## Vibrio natriegens proteome across three temperatures and three salinities in bioreactor culture, first sampling point

Vibrio natriegens is a fast-growing salt marsh bacterium being developed as a chassis for synthetic biology. Cultures were grown in bioreactors at 20, 30 or 37 °C, each at three salinity levels (S0, S300 and S540), and whole cells were collected at the first sampling time point for label-free proteomics. Marine and estuarine bacteria counter high external salt mainly by accumulating compatible solutes such as glutamate, ectoine or glycine betaine, which is taken up by ABC transporters.

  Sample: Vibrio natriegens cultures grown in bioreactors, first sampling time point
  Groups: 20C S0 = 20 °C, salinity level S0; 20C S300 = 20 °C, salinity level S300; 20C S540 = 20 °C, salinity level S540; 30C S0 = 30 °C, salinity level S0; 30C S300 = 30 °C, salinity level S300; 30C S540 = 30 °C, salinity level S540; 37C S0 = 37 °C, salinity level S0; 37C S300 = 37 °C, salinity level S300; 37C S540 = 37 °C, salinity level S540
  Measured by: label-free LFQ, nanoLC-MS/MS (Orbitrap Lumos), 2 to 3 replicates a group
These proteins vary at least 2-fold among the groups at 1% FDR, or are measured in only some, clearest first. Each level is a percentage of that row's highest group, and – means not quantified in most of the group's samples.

symbol	protein_id	description	20C S0	20C S300	20C S540	30C S0	30C S300	30C S540	37C S0	37C S300	37C S540
BA894_23990	A0A1B1EL05	Cold-shock protein	100	76	65	23	17	8	3	3	<1
htpG	A0A1B1EAP5	Chaperone protein HtpG	3	5	10	17	21	29	96	84	100
BA894_02475	A0A1B1E9H8	Periplasmic serine endoprotease DegP-like	3	4	4	15	10	5	68	100	73
BA894_08440	A0A1B1ECL1	Glycine betaine ABC transporter substrate-binding protein	1	23	100	1	16	43	<1	13	54
grcA	A0A1B1E9V4	Autonomous glycyl radical cofactor	1	4	4	12	7	7	99	100	21
BA894_04960	A0A1B1EAR2	Colicin I receptor	17	39	46	19	14	26	100	2	5
BA894_09475	A0A1B1ED39	Peptidase	66	76	100	40	53	62	9	6	20
BA894_16640	A0A1B1EHE0	Cold-shock protein	100	61	48	5	3	4	–	3	–
BA894_04945	A0A1B1EAQ7	Non-ribosomal peptide synthetase	44	38	23	45	10	14	100	6	5
BA894_13730	A0A1B1EF89	Aspartokinase	27	12	5	53	28	8	100	31	23
BA894_18435	A0A1B1EI26	Ligand-gated channel	10	40	78	8	38	100	29	5	16
BA894_08420	A0A1B1ECM4	Diaminobutyrate--2-oxoglutarate transaminase	21	34	92	–	18	100	–	8	71
BA894_10605	A0A1B1EDP0	Aldehyde-alcohol dehydrogenase	11	19	16	23	28	26	74	100	43
BA894_20480	A0A1B1EJ81	Cold-shock protein	100	87	97	61	56	59	21	22	14
BA894_07765	A0A1B1EC78	ABC-F family ATPase	68	66	100	26	26	44	–	–	9
deaD	A0A1B1EJN5	ATP-dependent RNA helicase DeaD	100	70	62	33	27	23	15	13	8
BA894_18725	A0A1B1ELK5	Ferric anguibactin-binding protein	100	62	78	87	59	91	66	24	13
BA894_08410	A0A1B1ECJ4	Aspartate kinase	12	47	100	13	22	79	–	9	84
groL	A0A1B1EFN3	60 kDa chaperonin	22	29	28	28	28	26	100	70	72
BA894_04930	A0A1B1EAP6	Isochorismate synthase	12	–	11	15	6	10	100	–	10
ectC	A0A1B1ECL0	L-ectoine synthase	–	31	100	–	19	37	–	10	72
BA894_00705	A0A1B1E8J0	GTP-binding protein TypA	100	72	56	47	37	31	28	18	19
dnaK	A0A1B1EA41	Chaperone protein DnaK	18	19	20	36	30	23	100	58	49
BA894_16670	A0A1B1EH57	Glutathione-dependent disulfide-bond oxidoreductase	16	15	23	21	45	42	87	100	97
clpB	A0A1B1E9U7	Chaperone protein ClpB	–	18	18	6	7	6	100	45	45
potD	A0A1B1EC93	Putrescine-binding periplasmic protein	13	6	9	100	10	13	80	7	15
BA894_08430	A0A1B1EDA6	Glycine betaine/L-proline ABC transporter ATP-binding protein	–	68	100	–	25	72	–	14	30
metE	A0A1B1EDA0	5-methyltetrahydropteroyltriglutamate--homocysteine methyltransferase	17	29	24	25	23	14	100	50	32
BA894_05570	A0A1B1EB20	Formate acetyltransferase	13	23	18	34	29	42	78	100	35
pnp	A0A1B1EEL7	Polyribonucleotide nucleotidyltransferase	62	96	100	28	45	45	23	23	28
BA894_03450	A0A1B1EA01	Hydrolase	–	21	35	14	37	56	33	73	100
BA894_11295	A0A1B1EE42	Flagellin	33	73	63	15	59	55	–	51	100
BA894_10235	A0A1B1EGK4	Oligopeptide ABC transporter substrate-binding protein OppA	50	100	88	34	65	67	30	46	55
rhlE	A0A1B1EHA8	ATP-dependent RNA helicase RhlE	100	52	32	10	–	–	–	–	–
dnaJ	A0A1B1EA15	Chaperone protein DnaJ	12	17	28	20	16	24	59	69	100
BA894_02310	A0A1B1E9E3	Lipoprotein	27	30	35	33	36	34	72	100	50
BA894_17755	A0A1B1EHS0	ABC transporter ATP-binding protein	46	63	100	41	55	65	27	38	44
BA894_07925	A0A1B1ECA1	Cytochrome c oxidase, cbb3-type subunit II	61	68	73	59	77	83	17	64	100
BA894_10730	A0A1B1EGL9	Ferrichrome-iron receptor	95	84	83	75	70	100	100	25	38
BA894_13075	A0A1B1EEZ2	Oxidative stress defense protein	–	–	–	32	26	17	100	91	45
BA894_16660	A0A1B1EH97	Peroxiredoxin	35	71	100	33	33	35	15	20	12
BA894_19465	A0A1B1EIL4	Maltose ABC transporter substrate-binding protein MalE	76	66	84	79	68	25	13	62	100
gcvT	A0A1B1EK07	Glycine cleavage system protein T	53	37	38	100	39	30	48	27	31
BA894_09915	A0A1B1EDE4	Diguanylate cyclase	27	60	72	32	52	84	13	100	99
BA894_19325	A0A1B1EIN9	Ligand-gated channel	48	56	72	51	52	69	100	20	29
BA894_08055	A0A1B1ECF6	Aminopeptidase N	51	29	45	39	16	28	100	30	36
BA894_11300	A0A1B1EE36	Flagellin	34	67	59	21	58	58	–	52	100
purR	A0A1B1EB54	HTH-type transcriptional repressor PurR	100	58	47	44	43	41	29	24	37
BA894_17000	A0A1B1EHZ4	Phosphoenolpyruvate synthase	36	83	100	28	56	69	21	55	83
BA894_17665	A0A1B1EHT3	Uncharacterized protein	22	41	100	13	17	15	–	–	–
thiE	A0A1B1EG18	Thiamine phosphate synthase	33	44	100	26	37	71	19	24	35
lamB	A0A1B1EI80	Maltoporin	35	47	100	23	55	20	34	48	97
gcvP	A0A1B1EK36	Glycine dehydrogenase (decarboxylating)	85	35	26	100	53	28	68	44	29
BA894_04925	A0A1B1EAY3	Uncharacterized protein	22	94	100	20	22	37	31	–	–
prfA	A0A1B1EAB7	Peptide chain release factor 1	100	70	45	73	72	36	41	30	29
asnS	A0A1B1EGG8	Asparagine--tRNA ligase	32	40	48	51	59	66	92	69	100
thiC	A0A1B1EG22	Phosphomethylpyrimidine synthase	33	44	100	38	51	60	32	36	33
BA894_07915	A0A1B1ECJ7	Cbb3-type cytochrome c oxidase subunit	36	51	60	35	45	49	20	68	100
BA894_00080	A0A1B1E8X0	Quinone oxidoreductase	21	28	22	24	20	24	100	31	29
BA894_01930	A0A1B1E977	Peptidyl-prolyl cis-trans isomerase	32	66	100	39	54	71	18	34	41
cysD	A0A1B1E9E5	Sulfate adenylyltransferase subunit 2	59	39	33	81	54	36	100	76	45
BA894_05310	A0A1B1EAX0	Lipo-like protein	34	28	33	33	35	29	100	83	56
BA894_17335	A0A1B1EHH4	Uncharacterized protein	46	39	52	37	30	43	100	38	45
glyA	A0A1B1EAE3	Serine hydroxymethyltransferase	60	43	41	58	43	38	100	50	46
BA894_06080	A0A1B1EBC4	Leucine-responsive transcriptional regulator	66	71	97	33	69	92	25	78	100
BA894_05550	A0A1B1EBN9	UPF0304 protein BA894_05550	–	–	24	57	45	30	83	100	35
BA894_24330	A0A1B1ELA0	5-methyltetrahydropteroyltriglutamate--homocysteine methyltransferase	65	52	42	47	47	40	100	95	66
cysJ	A0A1B1EF95	Sulfite reductase	54	43	51	72	64	45	75	100	69
adk	A0A1B1EAG5	Adenylate kinase	49	90	100	50	95	69	29	53	66
BA894_09550	A0A1B1ED51	Aminotransferase class III	76	29	–	56	–	–	100	–	–
BA894_12395	A0A1B1EEM5	Uncharacterized protein	77	79	98	58	52	100	23	39	32
fbp	A0A1B1E9A1	Fructose-1,6-bisphosphatase class 1	100	86	54	55	66	50	25	56	46
pepA	A0A1B1EF48	Probable cytosol aminopeptidase	87	86	100	59	62	54	56	50	40
BA894_03260	A0A1B1E9W3	Inositol-1-monophosphatase	100	57	52	68	50	49	46	45	39
BA894_04160	A0A1B1EAI5	Uncharacterized protein	68	64	96	76	41	49	100	63	40
BA894_05665	A0A1B1EB33	Isocitrate dehydrogenase, NADP-dependent	58	100	97	38	66	74	39	51	96
BA894_04610	A0A1B1EAM0	Citrate synthase	47	62	90	42	88	84	39	65	100
pgi	A0A1B1EFC4	Glucose-6-phosphate isomerase	38	25	37	60	63	54	100	71	64
BA894_19215	A0A1B1EIM1	RNA helicase	51	100	85	26	35	57	28	35	49
ppc	A0A1B1EFF8	Phosphoenolpyruvate carboxylase	39	69	80	44	66	97	53	70	100
BA894_13960	A0A1B1EFC5	Acetylglutamate kinase	43	30	33	53	51	51	100	44	58
BA894_10045	A0A1B1EE43	3-oxoacyl-[acyl-carrier-protein] synthase 2	62	44	30	80	46	66	100	58	60
ispG	A0A1B1E9X5	4-hydroxy-3-methylbut-2-en-1-yl diphosphate synthase (flavodoxin)	33	33	50	59	52	57	56	66	100
iscS	A0A1B1E9X7	Cysteine desulfurase IscS	87	100	99	75	64	70	35	39	51
BA894_09325	A0A1B1ED17	Fumarate hydratase class I	47	46	59	48	64	63	34	88	100
BA894_09435	A0A1B1ED55	Uncharacterized protein	38	50	46	64	83	92	100	81	89
purH	A0A1B1EG16	Bifunctional purine biosynthesis protein PurH	61	36	37	100	79	72	86	73	63
BA894_00290	A0A1B1E8Z9	Oligopeptidase A	89	100	60	54	51	41	47	43	41
leuA	A0A1B1E9B6	2-isopropylmalate synthase	40	43	45	63	66	65	100	65	77
BA894_00035	A0A1B1E874	Valine--pyruvate transaminase	45	47	33	65	43	42	68	80	100
BA894_16290	A0A1B1EGY4	Uncharacterized protein	34	50	51	37	50	69	48	48	100
infB	A0A1B1EEL0	Translation initiation factor IF-2	64	70	100	43	60	54	40	53	49
BA894_19950	A0A1B1EIW3	Transcriptional regulator	46	96	93	40	75	100	48	39	71
BA894_13070	A0A1B1EF12	D-3-phosphoglycerate dehydrogenase	73	55	38	87	54	45	100	55	45
BA894_03855	A0A1B1EA95	D-alanyl-D-alanine carboxypeptidase	72	65	48	74	89	63	61	100	74
BA894_17760	A0A1B1EHU4	Aminopyrimidine aminohydrolase	63	65	100	63	68	78	58	36	47
gltD	A0A1B1E9L2	Glutamate synthase	66	60	59	58	84	83	37	73	100
BA894_02500	A0A1B1E9H5	Ubiquinol-cytochrome c reductase iron-sulfur subunit	71	64	72	63	73	80	41	100	99
tal	A0A1B1EGX7	Transaldolase	100	68	74	78	56	75	66	49	59
BA894_03000	A0A1B1E9U0	Energy-dependent translational throttle protein EttA	55	46	41	61	65	68	87	100	94
BA894_12220	A0A1B1EEW1	Phosphoserine phosphatase SerB	83	97	100	55	73	70	51	43	59
BA894_04290	A0A1B1EAE7	Cysteine synthase	43	43	39	63	55	52	95	100	63
BA894_10110	A0A1B1EDE8	Cob(I)yrinic acid a,c-diamide adenosyltransferase	57	83	100	66	62	77	39	39	50
btuB	A0A1B1EGI7	Vitamin B12 transporter BtuB	54	85	80	61	100	80	49	60	50
BA894_14700	A0A1B1EFS1	DNA-binding protein	49	69	100	58	66	81	46	49	52
asd	A0A1B1EDS3	Aspartate-semialdehyde dehydrogenase	51	42	47	91	78	85	100	84	83
BA894_14205	A0A1B1EGA3	HflK protein	53	88	100	42	74	72	64	71	71
BA894_02435	A0A1B1E9G3	Outer membrane channel protein TolC	77	99	100	72	88	76	46	81	68
BA894_02985	A0A1B1E9S9	Phospho-2-dehydro-3-deoxyheptonate aldolase	64	89	91	100	81	48	70	53	45
cysN	A0A1B1E975	Sulfate adenylyltransferase subunit 1	65	54	47	76	61	44	100	96	63
BA894_22100	A0A1B1EK75	Branched-chain amino acid aminotransferase	83	46	47	100	47	46	98	47	48

Cold-shock proteins and the cold-associated RNA helicase DeaD are highest at 20 °C and fall steadily with temperature. The chaperones HtpG, DnaK, GroL and ClpB and the protease DegP peak at 37 °C, consistent with a heat-stress response. At every temperature, ectoine synthesis enzymes (L-ectoine synthase, diaminobutyrate transaminase, aspartate kinase) and the glycine betaine transporter rise with salinity, and L-ectoine synthase is not detected at the lowest salinity.